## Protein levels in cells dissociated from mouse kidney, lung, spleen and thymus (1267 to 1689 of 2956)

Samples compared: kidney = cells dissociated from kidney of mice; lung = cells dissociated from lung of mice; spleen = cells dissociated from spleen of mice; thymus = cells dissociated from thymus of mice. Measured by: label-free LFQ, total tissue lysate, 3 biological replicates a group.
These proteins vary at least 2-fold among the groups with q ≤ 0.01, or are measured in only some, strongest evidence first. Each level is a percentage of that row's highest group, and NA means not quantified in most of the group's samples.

Gene	Protein name	kidney	lung	spleen	thymus
Pola1	DNA polymerase alpha catalytic subunit	NA	NA	14	100
Prim1	DNA primase small subunit	NA	NA	14	100
Ilk	Scaffold protein ILK	NA	100	20	15
Atp5pf	ATP synthase peripheral stalk subunit F6, mitochondrial	100	30	7	6
Magoh/Magohb	Protein mago nashi homolog	NA	16	100	98
Vps4b	Vacuolar protein sorting-associated protein 4B	12	38	58	100
Stxbp3	Syntaxin-binding protein 3	39	100	16	23
Pabpn1	Polyadenylate-binding protein 2	NA	12	100	62
Mlec	Malectin	100	40	32	21
Lipa	Lysosomal acid lipase/cholesteryl ester hydrolase	29	100	45	24
Lsm8	U6 snRNA-associated Sm-like protein LSm8	NA	19	99	100
Akap12	A-kinase anchor protein 12	NA	15	58	100
Ndufa11	NADH dehydrogenase [ubiquinone] 1 alpha subcomplex subunit 11	100	62	17	25
Aimp1	Aminoacyl tRNA synthase complex-interacting multifunctional protein 1	14	23	58	100
Cyfip2	Cytoplasmic FMR1-interacting protein 2	NA	11	100	97
Tpt1	Translationally-controlled tumor protein	17	32	80	100
Cnpy2	Protein canopy homolog 2	51	100	19	36
Oplah	5-oxoprolinase	100	3	NA	NA
Flot2	Flotillin-2	NA	100	9	13
Spcs2	Signal peptidase complex subunit 2	20	48	100	40
Lman1	Protein ERGIC-53	100	92	30	25
Snx3	Sorting nexin-3	16	100	56	44
Pf4	Platelet factor 4	NA	100	15	NA
Lat	Linker for activation of T-cells family member 1	NA	NA	14	100
Rpl27	Large ribosomal subunit protein eL27	14	23	46	100
Apoh	Beta-2-glycoprotein 1	4	100	NA	NA
Csde1	Cold shock domain-containing protein E1	13	18	24	100
Ly75	Lymphocyte antigen 75	NA	100	21	12
Agpat5	1-acyl-sn-glycerol-3-phosphate acyltransferase epsilon	100	31	19	17
Lars2	Probable leucine--tRNA ligase, mitochondrial	100	10	6	16
Gnb2	Guanine nucleotide-binding protein G(I)/G(S)/G(T) subunit beta-2	34	100	16	20
Nsdhl	Sterol-4-alpha-carboxylate 3-dehydrogenase, decarboxylating	100	38	12	26
Tmx2	Thioredoxin-related transmembrane protein 2	100	NA	10	11
Cul3	Cullin-3	NA	10	73	100
Arhgap45	Rho GTPase-activating protein 45	NA	19	77	100
Ehd1	EH domain-containing protein 1	26	100	46	23
Mrpl15	Large ribosomal subunit protein uL15m	100	39	18	29
Rps13	Small ribosomal subunit protein uS15	22	50	100	96
Gda	Guanine deaminase	NA	100	15	NA
Svil	Supervillin	NA	100	9	66
Arhgap17	Rho GTPase-activating protein 17	NA	8	100	8
Msh2	DNA mismatch repair protein Msh2	NA	NA	14	100
Rab8a	Ras-related protein Rab-8A	100	NA	66	17
Prpf19	Pre-mRNA-processing factor 19	NA	5	100	84
Snrpd3	Small nuclear ribonucleoprotein Sm D3	NA	18	88	100
Uap1l1	UDP-N-acetylhexosamine pyrophosphorylase-like protein 1	100	88	81	21
Fmnl1	Formin-like protein 1	NA	13	88	100
Rps7	Small ribosomal subunit protein eS7	16	47	100	91
Sting1	Stimulator of interferon genes protein	NA	26	100	11
Comt	Catechol O-methyltransferase	100	99	21	17
Tra2b	Transformer-2 protein homolog beta	NA	10	100	40
Pm20d1	N-fatty-acyl-amino acid synthase/hydrolase PM20D1	100	15	NA	NA
Pfkm	ATP-dependent 6-phosphofructokinase, muscle type	55	42	8	100
Sp100	Nuclear autoantigen Sp-100	NA	10	100	39
Mrpl24	Large ribosomal subunit protein uL24m	100	51	18	37
Man2b2	Epididymis-specific alpha-mannosidase	NA	100	13	4
Copa	Coatomer subunit alpha	23	43	79	100
Casp6	Caspase-6	NA	18	32	100
Gnai3	Guanine nucleotide-binding protein G(i) subunit alpha-3	87	100	22	35
Aip	AH receptor-interacting protein	NA	16	97	100
Niban1	Protein Niban 1	NA	100	11	6
Otub1	Ubiquitin thioesterase OTUB1	12	20	69	100
Dffa	DNA fragmentation factor subunit alpha	NA	14	100	48
Copb2	Coatomer subunit beta'	26	60	70	100
Pdk3	[Pyruvate dehydrogenase (acetyl-transferring)] kinase isozyme 3, mitochondrial	100	64	25	18
Prkacb	cAMP-dependent protein kinase catalytic subunit beta	16	93	100	88
Tbxas1	Thromboxane-A synthase	NA	100	16	NA
Htra2	Serine protease HTRA2, mitochondrial	100	48	37	16
Plscr3	Phospholipid scramblase 3	NA	100	NA	9
Gmfg	Glia maturation factor gamma	NA	21	49	100
Atp6v0d1	V-type proton ATPase subunit d 1	100	63	47	19
Eif4g2	Eukaryotic translation initiation factor 4 gamma 2	14	14	64	100
Pdp1	[Pyruvate dehydrogenase [acetyl-transferring]]-phosphatase 1, mitochondrial	47	100	26	22
Snap23	Synaptosomal-associated protein 23	37	100	21	27
Ca1	Carbonic anhydrase 1	NA	100	11	NA
Acy1	Aminoacylase-1	100	33	34	21
Dnajc5	DnaJ homolog subfamily C member 5	9	100	16	34
Stk24	Serine/threonine-protein kinase 24	12	43	100	84
Vdac3	Non-selective voltage-gated ion channel VDAC3	100	80	29	30
Tubb1	Tubulin beta-1 chain	NA	100	9	NA
Wdhd1	WD repeat and HMG-box DNA-binding protein 1	NA	NA	13	100
Acly	ATP-citrate synthase	25	24	63	100
Sfpq	Splicing factor, proline- and glutamine-rich	NA	8	100	85
Actn4	Alpha-actinin-4	27	65	59	100
Hebp1	Heme-binding protein 1	100	60	17	NA
Ubap2l	Ubiquitin-associated protein 2-like	NA	11	60	100
Pfkl	ATP-dependent 6-phosphofructokinase, liver type	14	27	100	82
Sacm1l	Phosphatidylinositol-3-phosphatase SAC1	100	89	31	27
Arih1	E3 ubiquitin-protein ligase ARIH1	NA	13	74	100
Psmd9	26S proteasome non-ATPase regulatory subunit 9	14	34	65	100
Zc3hav1	Zinc finger CCCH-type antiviral protein 1	NA	18	67	100
Cdkn1b	Cyclin-dependent kinase inhibitor 1B	NA	11	26	100
Stmn1	Stathmin	NA	13	20	100
Hspa13	Heat shock 70 kDa protein 13	NA	100	14	16
Tapt1	Transmembrane anterior posterior transformation protein 1	18	NA	22	100
Naa50	N-alpha-acetyltransferase 50	NA	18	49	100
Mzb1	Marginal zone B- and B1-cell-specific protein	NA	NA	100	3
Inpp5d	Phosphatidylinositol 3,4,5-trisphosphate 5-phosphatase 1	NA	10	100	38
Iba57	Iron-sulfur cluster assembly factor IBA57, mitochondrial	100	41	14	NA
Mrps17	Small ribosomal subunit protein uS17m	100	NA	16	23
Ddx21	Nucleolar RNA helicase 2	NA	100	NA	5
Snu13	NHP2-like protein 1	NA	11	89	100
Lzic	Protein LZIC	NA	14	60	100
Arcn1	Coatomer subunit delta	26	51	70	100
Rab11b/Rab11a	Ras-related protein Rab-11B	62	100	34	17
Ptrh2	Peptidyl-tRNA hydrolase 2, mitochondrial	79	100	19	33
Mapk14	Mitogen-activated protein kinase 14	19	86	100	89
Ctnnb1	Catenin beta-1	15	100	NA	NA
Lypla1	Acyl-protein thioesterase 1	100	14	23	33
Mipep	Mitochondrial intermediate peptidase	100	14	8	NA
Nudc	Nuclear migration protein nudC	NA	9	38	100
Ubap2	Ubiquitin-associated protein 2	NA	NA	16	100
Strap	Serine-threonine kinase receptor-associated protein	17	19	68	100
Ptprj	Receptor-type tyrosine-protein phosphatase eta	10	100	25	NA
Rab14	Ras-related protein Rab-14	100	82	33	20
Eif3k	Eukaryotic translation initiation factor 3 subunit K	NA	8	59	100
Atp6ap1	V-type proton ATPase subunit S1	100	55	33	19
Appl1	DCC-interacting protein 13-alpha	NA	14	26	100
Serpinb6	Serpin B6	NA	100	87	20
Aimp2	Aminoacyl tRNA synthase complex-interacting multifunctional protein 2	20	24	64	100
Rab27b	Ras-related protein Rab-27B	NA	100	6	NA
Cpne3	Copine-3	22	100	67	36
Hnrnpab	Heterogeneous nuclear ribonucleoprotein A/B	11	24	70	100
Letmd1	LETM1 domain-containing protein 1	100	11	NA	9
Uso1	General vesicular transport factor p115	22	28	100	85
Atp13a1	Endoplasmic reticulum transmembrane helix translocase	100	11	38	24
Vps26b	Vacuolar protein sorting-associated protein 26B	13	51	27	100
Fdxr	NADPH:adrenodoxin oxidoreductase, mitochondrial	100	31	17	17
Mme	Neprilysin	100	19	NA	NA
Ptprc	Receptor-type tyrosine-protein phosphatase C	NA	25	86	100
Arfgap2	ADP-ribosylation factor GTPase-activating protein 2	15	12	46	100
Mtap	S-methyl-5'-thioadenosine phosphorylase	19	29	63	100
Spryd4	SPRY domain-containing protein 4	100	41	21	17
Pyhin1/Ifi214	Pyrin and HIN domain-containing protein 1	NA	NA	100	4
Chp1	Calcineurin B homologous protein 1	95	100	22	25
Rbbp9	Serine hydrolase RBBP9	100	32	23	20
Tfam	Transcription factor A, mitochondrial	100	20	21	22
Arsa	Arylsulfatase A	NA	100	26	13
Psmc4	26S proteasome regulatory subunit 6B	10	57	40	100
Top2a	DNA topoisomerase 2-alpha	5	100	21	31
Glg1	Golgi apparatus protein 1	18	20	100	68
Sigirr	Single Ig IL-1-related receptor	100	15	6	6
Drap1	Dr1-associated corepressor	NA	18	100	99
Snrpd2	Small nuclear ribonucleoprotein Sm D2	NA	20	79	100
Nudt21	Cleavage and polyadenylation specificity factor subunit 5	NA	12	76	100
Atp1b3	Sodium/potassium-transporting ATPase subunit beta-3	38	82	24	100
St13	Hsc70-interacting protein	25	41	73	100
Nipsnap3b	Protein NipSnap homolog 3B	20	100	41	13
Atp6v1e1	V-type proton ATPase subunit E 1	100	25	17	14
Rpl36a	Large ribosomal subunit protein eL42	NA	19	100	93
Rbbp4	Histone-binding protein RBBP4	NA	14	26	100
Arhgef1	Rho guanine nucleotide exchange factor 1	NA	24	95	100
Mrpl23	Large ribosomal subunit protein uL23m	100	NA	23	27
Nudcd2	NudC domain-containing protein 2	NA	16	34	100
Npepps	Puromycin-sensitive aminopeptidase	29	19	37	100
Tor1b	Torsin-1B	48	100	24	20
Chmp4b	Charged multivesicular body protein 4b	23	58	100	96
Luc7l	Putative RNA-binding protein Luc7-like 1	NA	20	35	100
Upf1	Regulator of nonsense transcripts 1	30	26	55	100
Ears2	Nondiscriminating glutamyl-tRNA synthetase EARS2, mitochondrial	100	62	18	NA
Rab2a	Ras-related protein Rab-2A	100	73	44	16
Sugt1	Protein SGT1 homolog	NA	10	53	100
Srp68	Signal recognition particle subunit SRP68	17	16	51	100
Nucb2	Nucleobindin-2	19	100	19	NA
Cpox	Oxygen-dependent coproporphyrinogen-III oxidase, mitochondrial	100	93	33	21
Ap1g1	AP-1 complex subunit gamma-1	21	40	86	100
Usp5	Ubiquitin carboxyl-terminal hydrolase 5	12	26	61	100
Ptk2b	Protein-tyrosine kinase 2-beta	NA	12	100	28
Psme3	Proteasome activator complex subunit 3	NA	14	76	100
Ccdc47	PAT complex subunit CCDC47	52	100	25	24
Coq9	Ubiquinone biosynthesis protein COQ9, mitochondrial	100	15	5	13
Psmb8	Proteasome subunit beta type-8	NA	25	73	100
Tmed9	Transmembrane emp24 domain-containing protein 9	20	100	31	31
Serpina1b/Serpina1e	Alpha-1-antitrypsin 1-2	12	100	NA	NA
Nup50	Nuclear pore complex protein Nup50	NA	16	35	100
Cr1l	Complement component receptor 1-like protein	71	100	26	26
Thop1	Thimet oligopeptidase	NA	22	100	77
Rpl36	Large ribosomal subunit protein eL36	NA	18	86	100
Ago2	Protein argonaute-2	NA	12	100	93
Pdia4	Protein disulfide-isomerase A4	41	100	74	31
Gdi1	Rab GDP dissociation inhibitor alpha	22	100	77	83
Afg1l	AFG1-like ATPase	100	20	NA	NA
Tspan14	Tetraspanin-14	NA	100	23	19
Lpcat1	Lysophosphatidylcholine acyltransferase 1	NA	100	9	NA
Q8VE95	UPF0598 protein C8orf82 homolog	100	45	21	NA
Sco1	Protein SCO1 homolog, mitochondrial	100	36	15	NA
Mocs1	Molybdenum cofactor biosynthesis protein 1	100	NA	29	15
Hsp90b1	Endoplasmin	72	100	46	23
Hars1	Histidine--tRNA ligase, cytoplasmic	26	19	78	100
Dpm1	Dolichol-phosphate mannosyltransferase subunit 1	22	100	40	25
Dnajc7	DnaJ homolog subfamily C member 7	NA	12	53	100
Hnrnpc	Heterogeneous nuclear ribonucleoproteins C1/C2	29	34	100	86
Mier1	Mesoderm induction early response protein 1	NA	NA	10	100
Stk10	Serine/threonine-protein kinase 10	NA	17	100	50
Nr3c1	Glucocorticoid receptor	NA	9	33	100
Bola3	BolA-like protein 3	100	72	14	NA
Pmpcb	Mitochondrial-processing peptidase subunit beta	100	72	25	28
Ube2v1	Ubiquitin-conjugating enzyme E2 variant 1	NA	18	75	100
Atxn2l	Ataxin-2-like protein	NA	10	40	100
Slc12a2	Solute carrier family 12 member 2	NA	100	8	NA
Fkbp2	Peptidyl-prolyl cis-trans isomerase FKBP2	64	100	27	35
Mrpl18	Large ribosomal subunit protein uL18m	100	33	24	38
Hint3	Adenosine 5'-monophosphoramidase HINT3	100	60	12	21
Mydgf	Myeloid-derived growth factor	100	74	49	25
Myg1	MYG1 exonuclease	29	30	67	100
Tap1	Antigen peptide transporter 1	NA	24	100	25
Rcsd1	CapZ-interacting protein	NA	12	100	82
Cdk11b	Cyclin-dependent kinase 11B	NA	13	91	100
Coro1b	Coronin-1B	10	100	83	86
Sec31a	Protein transport protein Sec31A	23	49	100	84
Ddah2	Putative hydrolase DDAH2	92	100	21	72
Hdlbp	Vigilin	53	20	68	100
Atp8a1	Phospholipid-transporting ATPase IA	NA	100	17	NA
Uqcc1	Ubiquinol-cytochrome c reductase complex assembly factor 1	100	NA	11	14
Myo1e	Unconventional myosin-Ie	NA	27	100	11
Timm44	Mitochondrial import inner membrane translocase subunit TIM44	100	33	20	26
Lpxn	Leupaxin	NA	16	100	36
Vamp3	Vesicle-associated membrane protein 3	15	100	25	13
Rufy1	RUN and FYVE domain-containing protein 1	23	41	100	10
Cnbp	CCHC-type zinc finger nucleic acid binding protein	NA	21	31	100
Aars1	Alanine--tRNA ligase, cytoplasmic	21	27	87	100
Sec23b	Protein transport protein Sec23B	13	43	73	100
Mapk3	Mitogen-activated protein kinase 3	NA	100	31	19
Atpaf1	ATP synthase mitochondrial F1 complex assembly factor 1	100	33	NA	8
Irgm1	Immunity-related GTPase family M protein 1	100	43	68	23
Ipo7	Importin-7	NA	NA	25	100
Tacstd2	Tumor-associated calcium signal transducer 2	16	100	NA	NA
Srsf3	Serine/arginine-rich splicing factor 3	11	10	100	41
Arhgdia	Rho GDP-dissociation inhibitor 1	12	83	100	74
Trmt10c	tRNA methyltransferase 10 homolog C	100	NA	21	27
Lsp1	Lymphocyte-specific protein 1	NA	24	60	100
Nudt3	Diphosphoinositol polyphosphate phosphohydrolase 1	14	23	50	100
Ubash3a	Ubiquitin-associated and SH3 domain-containing protein A	NA	NA	9	100
Asph	Aspartyl/asparaginyl beta-hydroxylase	87	100	9	48
Rel	Proto-oncogene c-Rel	NA	NA	100	19
Pdcd6	Programmed cell death protein 6	24	50	62	100
Itpa	Inosine triphosphate pyrophosphatase	19	27	53	100
Eml2	Echinoderm microtubule-associated protein-like 2	NA	100	58	20
Hscb	Iron-sulfur cluster co-chaperone protein HscB	100	27	18	20
Nagk	N-acetyl-D-glucosamine kinase	53	100	46	17
Ube2l3	Ubiquitin-conjugating enzyme E2 L3	NA	24	67	100
Lmnb2	Lamin-B2	NA	100	4	4
Crip2	Cysteine-rich protein 2	NA	100	27	13
Vcp	Transitional endoplasmic reticulum ATPase	32	95	70	100
Tuba4a	Tubulin alpha-4A chain	30	100	52	29
Mrpl19	Large ribosomal subunit protein bL19m	100	29	14	12
Mtnd5	NADH-ubiquinone oxidoreductase chain 5	100	NA	20	20
Atp6v1c1	V-type proton ATPase subunit C 1	100	48	30	26
Ppp1r11	E3 ubiquitin-protein ligase PPP1R11	NA	21	100	61
Txn	Thioredoxin	26	93	57	100
Ctsl	Procathepsin L	21	100	13	NA
Pptc7	Protein phosphatase PTC7 homolog	100	32	21	39
Vps26a	Vacuolar protein sorting-associated protein 26A	31	100	41	19
Mrpl37	Large ribosomal subunit protein mL37	100	31	22	36
Ppp1ca	Serine/threonine-protein phosphatase PP1-alpha catalytic subunit	27	61	100	84
Ssr4	Translocon-associated protein subunit delta	58	100	54	21
Ddah1	N(G),N(G)-dimethylarginine dimethylaminohydrolase 1	100	17	NA	NA
Pgk1	Phosphoglycerate kinase 1	84	29	65	100
Larp1	La-related protein 1	13	NA	29	100
Ncf1	Neutrophil cytosol factor 1	NA	13	100	NA
Fam50a	Protein FAM50A	NA	12	32	100
Tmx4	Thioredoxin-related transmembrane protein 4	NA	100	9	NA
Fabp3	Fatty acid-binding protein, heart	100	18	NA	NA
Afg3l1	Mitochondrial inner membrane m-AAA protease component AFG3L1	100	NA	17	26
Clic4	Chloride intracellular channel protein 4	80	100	24	54
Nfatc3	Nuclear factor of activated T-cells, cytoplasmic 3	NA	NA	15	100
Man2b1	Lysosomal alpha-mannosidase	21	100	36	22
Arf4	ADP-ribosylation factor 4	23	40	100	21
Gps1	COP9 signalosome complex subunit 1	12	18	81	100
Rps27a/Ubb/Ubc	Ubiquitin-ribosomal protein eS31 fusion protein	34	27	92	100
Dnaja1	DnaJ homolog subfamily A member 1	24	32	56	100
Eftud2	116 kDa U5 small nuclear ribonucleoprotein component	NA	24	100	99
Bcs1l	Mitochondrial chaperone BCS1	100	14	13	8
Me2	NAD-dependent malic enzyme, mitochondrial	25	100	65	50
Cmbl	Carboxymethylenebutenolidase homolog	100	9	12	NA
Fcgrt	IgG receptor FcRn large subunit p51	76	100	21	NA
Bub3	Mitotic checkpoint protein BUB3	NA	10	63	100
Erp29	Endoplasmic reticulum resident protein 29	60	100	88	29
Ttc38	Tetratricopeptide repeat protein 38	57	22	100	75
U2af1	Splicing factor U2AF 35 kDa subunit	NA	18	92	100
Scrn2	Secernin-2	100	NA	15	15
Uchl5	Ubiquitin carboxyl-terminal hydrolase isozyme L5	NA	13	32	100
P4hb	Protein disulfide-isomerase	100	78	30	21
Snx1	Sorting nexin-1	22	100	37	43
Tapbp	Tapasin	NA	70	100	25
Cbfb	Core-binding factor subunit beta	NA	20	60	100
Bzw2	eIF5-mimic protein 1	NA	16	59	100
Mrpl28	Large ribosomal subunit protein bL28m	100	28	25	32
Rps15	Small ribosomal subunit protein uS19	NA	17	40	100
Ddx19a	ATP-dependent RNA helicase DDX19A	NA	12	47	100
Epb41	Protein 4.1	50	100	25	62
Ano6	Anoctamin-6	35	100	11	23
Psmd5	26S proteasome non-ATPase regulatory subunit 5	17	50	100	96
Ctsa	Lysosomal protective protein	53	100	40	26
Gstt1	Glutathione S-transferase theta-1	100	19	NA	NA
Elac2	Zinc phosphodiesterase ELAC protein 2	13	NA	100	95
Ldha	L-lactate dehydrogenase A chain	33	45	81	100
Rab5c	Ras-related protein Rab-5C	76	100	48	25
Bola2	BolA-like protein 2	21	47	100	68
Sirt5	NAD-dependent protein deacylase sirtuin-5, mitochondrial	100	26	7	7
Gcat	2-amino-3-ketobutyrate coenzyme A ligase, mitochondrial	100	14	NA	NA
Asrgl1	Isoaspartyl peptidase/L-asparaginase	NA	10	68	100
Txndc12	Thioredoxin domain-containing protein 12	26	100	29	41
Ppme1	Protein phosphatase methylesterase 1	NA	13	43	100
Rps24	Small ribosomal subunit protein eS24	NA	26	75	100
Nfkb2	Nuclear factor NF-kappa-B p100 subunit	NA	14	100	14
Gyg1	Glycogenin-1	NA	100	30	22
Pdlim2	PDZ and LIM domain protein 2	NA	27	14	100
Mrpl44	Large ribosomal subunit protein mL44	100	18	18	22
Tmed5	Transmembrane emp24 domain-containing protein 5	NA	100	45	25
Pdia3	Protein disulfide-isomerase A3	43	100	41	32
Ranbp3	Ran-binding protein 3	NA	21	67	100
Rab1a	Ras-related protein Rab-1A	100	65	33	16
Cstb	Cystatin-B	23	100	44	40
Creld2	Protein disulfide isomerase Creld2	18	100	31	20
Tmem106b	Transmembrane protein 106B	20	100	9	NA
Dgkz	Diacylglycerol kinase zeta	NA	NA	20	100
G6pc3	Glucose-6-phosphatase 3	100	31	22	NA
Clic5	Chloride intracellular channel protein 5	7	100	NA	NA
Ptpn18	Tyrosine-protein phosphatase non-receptor type 18	NA	19	73	100
Plcg1	1-phosphatidylinositol 4,5-bisphosphate phosphodiesterase gamma-1	NA	NA	20	100
Cggbp1	CGG triplet repeat-binding protein 1	NA	100	12	17
Pacsin2	Protein kinase C and casein kinase substrate in neurons protein 2	100	41	53	25
Nme3	Nucleoside diphosphate kinase 3	100	28	NA	17
Psmb6	Proteasome subunit beta type-6	26	75	36	100
Usp4	Ubiquitin carboxyl-terminal hydrolase 4	NA	24	54	100
Creg1	Protein CREG1	NA	100	20	NA
Snx9	Sorting nexin-9	23	19	100	NA
Atp2a2	Sarcoplasmic/endoplasmic reticulum calcium ATPase 2	100	71	18	22
Mfsd10	Major facilitator superfamily domain-containing protein 10	NA	100	26	27
Cdv3	Protein CDV3	NA	24	32	100
Spr	Sepiapterin reductase	100	31	37	40
Rac2	Ras-related C3 botulinum toxin substrate 2	NA	23	100	47
Atad1	Outer mitochondrial transmembrane helix translocase	100	23	27	33
Selenoo	Protein adenylyltransferase SelO, mitochondrial	100	NA	37	25
Slc14a1	Urea transporter 1	NA	100	8	NA
Cnp	2',3'-cyclic-nucleotide 3'-phosphodiesterase	NA	27	100	70
Crlf3	Cytokine receptor-like factor 3	NA	27	100	71
Coa6	Cytochrome c oxidase assembly factor 6 homolog	NA	100	20	33
Prpf4	U4/U6 small nuclear ribonucleoprotein Prp4	NA	NA	15	100
Mrpl11	Large ribosomal subunit protein uL11m	100	41	24	30
Map2k1	Dual specificity mitogen-activated protein kinase kinase 1	18	53	100	26
Vps36	Vacuolar protein-sorting-associated protein 36	19	NA	100	72
Rpl31	Large ribosomal subunit protein eL31	11	36	77	100
Coro7	Coronin-7	NA	31	98	100
Timm8b	Mitochondrial import inner membrane translocase subunit Tim8 B	100	15	23	NA
Prkar2a	cAMP-dependent protein kinase type II-alpha regulatory subunit	26	100	13	NA
Snrpa	U1 small nuclear ribonucleoprotein A	NA	19	100	96
Tmpo	Lamina-associated polypeptide 2, isoforms alpha/zeta	NA	100	45	29
Mavs	Mitochondrial antiviral-signaling protein	85	100	40	22
Lcp2	Lymphocyte cytosolic protein 2	NA	26	19	100
Mrps25	Small ribosomal subunit protein mS25	100	NA	24	56
Farsa	Phenylalanine--tRNA ligase alpha subunit	NA	25	89	100
Adgre5	Adhesion G protein-coupled receptor E5	NA	100	23	33
Pola2	DNA polymerase alpha subunit B	NA	NA	18	100
Gzma	Granzyme A	NA	17	100	NA
Aldoa	Fructose-bisphosphate aldolase A	29	39	100	55
Tmed10	Transmembrane emp24 domain-containing protein 10	44	100	35	32
Evl	Ena/VASP-like protein	100	40	100	21
Tiprl	TIP41-like protein	NA	16	55	100
Stx4	Syntaxin-4	30	100	29	23
Rab7a	Ras-related protein Rab-7a	66	100	85	26
Gdi2	Rab GDP dissociation inhibitor beta	31	60	80	100
Mmaa	Methylmalonic aciduria type A homolog, mitochondrial	100	20	NA	NA
Ccdc90b	Coiled-coil domain-containing protein 90B, mitochondrial	100	45	10	NA
Mrps16	Small ribosomal subunit protein bS16m	100	50	20	23
Abhd6	Monoacylglycerol lipase ABHD6	100	NA	20	NA
Nsf	Vesicle-fusing ATPase	33	100	76	71
Pgm1	Phosphoglucomutase-1	100	36	65	32
Rbm14	RNA-binding protein 14	NA	13	100	44
Glb1	Beta-galactosidase	40	100	31	22
Mrpl17	Large ribosomal subunit protein bL17m	100	37	27	39
Bag6	Large proline-rich protein BAG6	NA	NA	18	100
Eloc	Elongin-C	31	27	60	100
Stat6	Signal transducer and transcription activator 6	NA	20	100	35
Stk38	Serine/threonine-protein kinase 38	NA	15	41	100
Eea1	Early endosome antigen 1	100	80	47	19
Rassf2	Ras association domain-containing protein 2	NA	15	92	100
Pars2	Probable proline--tRNA ligase, mitochondrial	100	NA	24	19
Hsd17b10	3-hydroxyacyl-CoA dehydrogenase type-2	100	59	29	30
Pdcd10	Programmed cell death protein 10	26	41	100	52
Pla2g15	Lysosomal phospholipase A and acyltransferase	NA	100	22	NA
Rps25	Small ribosomal subunit protein eS25	NA	27	67	100
Mrpl4	Large ribosomal subunit protein uL4m	100	39	24	29
Glod4	Glyoxalase domain-containing protein 4	100	33	38	37
Npepl1	Probable aminopeptidase NPEPL1	28	22	100	37
Stx12	Syntaxin-12	21	100	22	25
Tomm22	Mitochondrial import receptor subunit TOM22 homolog	100	20	32	35
Rnf213	E3 ubiquitin-protein ligase RNF213	NA	NA	100	18
Tmem109	Voltage-gated monoatomic cation channel TMEM109	90	100	32	16
Anxa7	Annexin A7	25	100	82	24
Cyrib	CYFIP-related Rac1 interactor B	NA	44	100	21
Myo1c	Unconventional myosin-Ic	23	100	18	10
Magt1	Dolichyl-diphosphooligosaccharide--protein glycosyltransferase subunit MAGT1	100	40	30	23
Fnbp1	Formin-binding protein 1	NA	25	100	86
Calr	Calreticulin	48	100	49	28
Snrpf	Small nuclear ribonucleoprotein F	NA	17	83	100
Ilvbl	2-hydroxyacyl-CoA lyase 2	100	20	22	53
Gmds	GDP-mannose 4,6 dehydratase	23	77	60	100
Sf1	Splicing factor 1	NA	20	60	100
Celf2	CUGBP Elav-like family member 2	NA	27	97	100
Arpc1a	Actin-related protein 2/3 complex subunit 1A	33	31	43	100
Arl6ip5	PRA1 family protein 3	35	100	68	39
Lgals9	Galectin-9	NA	22	48	100
Pacs1	Phosphofurin acidic cluster sorting protein 1	NA	21	55	100
Sephs2	Selenide, water dikinase 2	100	NA	20	30
Gstp1/Gstp2	Glutathione S-transferase P 1	24	39	100	76
Mapk1	Mitogen-activated protein kinase 1	11	43	76	100
Grk2	Beta-adrenergic receptor kinase 1	NA	14	89	100
Vapb	Vesicle-associated membrane protein-associated protein B	75	100	33	25
Cd151	CD151 antigen	22	100	NA	NA
Add3	Gamma-adducin	NA	68	100	26
Gak	Cyclin-G-associated kinase	NA	13	60	100
Spcs3	Signal peptidase complex subunit 3	21	100	99	NA
Psmd4	26S proteasome non-ATPase regulatory subunit 4	NA	28	76	100
Mix23	Protein MIX23	100	54	30	34
Apip	Methylthioribulose-1-phosphate dehydratase	41	28	100	84
Rab4b	Ras-related protein Rab-4B	NA	NA	100	22
Pin1	Peptidyl-prolyl cis-trans isomerase NIMA-interacting 1	23	21	62	100
Pofut2	GDP-fucose protein O-fucosyltransferase 2	NA	100	NA	16
Itsn2	Intersectin-2	NA	23	100	16
Srsf7	Serine/arginine-rich splicing factor 7	NA	14	100	38
Cars1	Cysteine--tRNA ligase, cytoplasmic	NA	20	58	100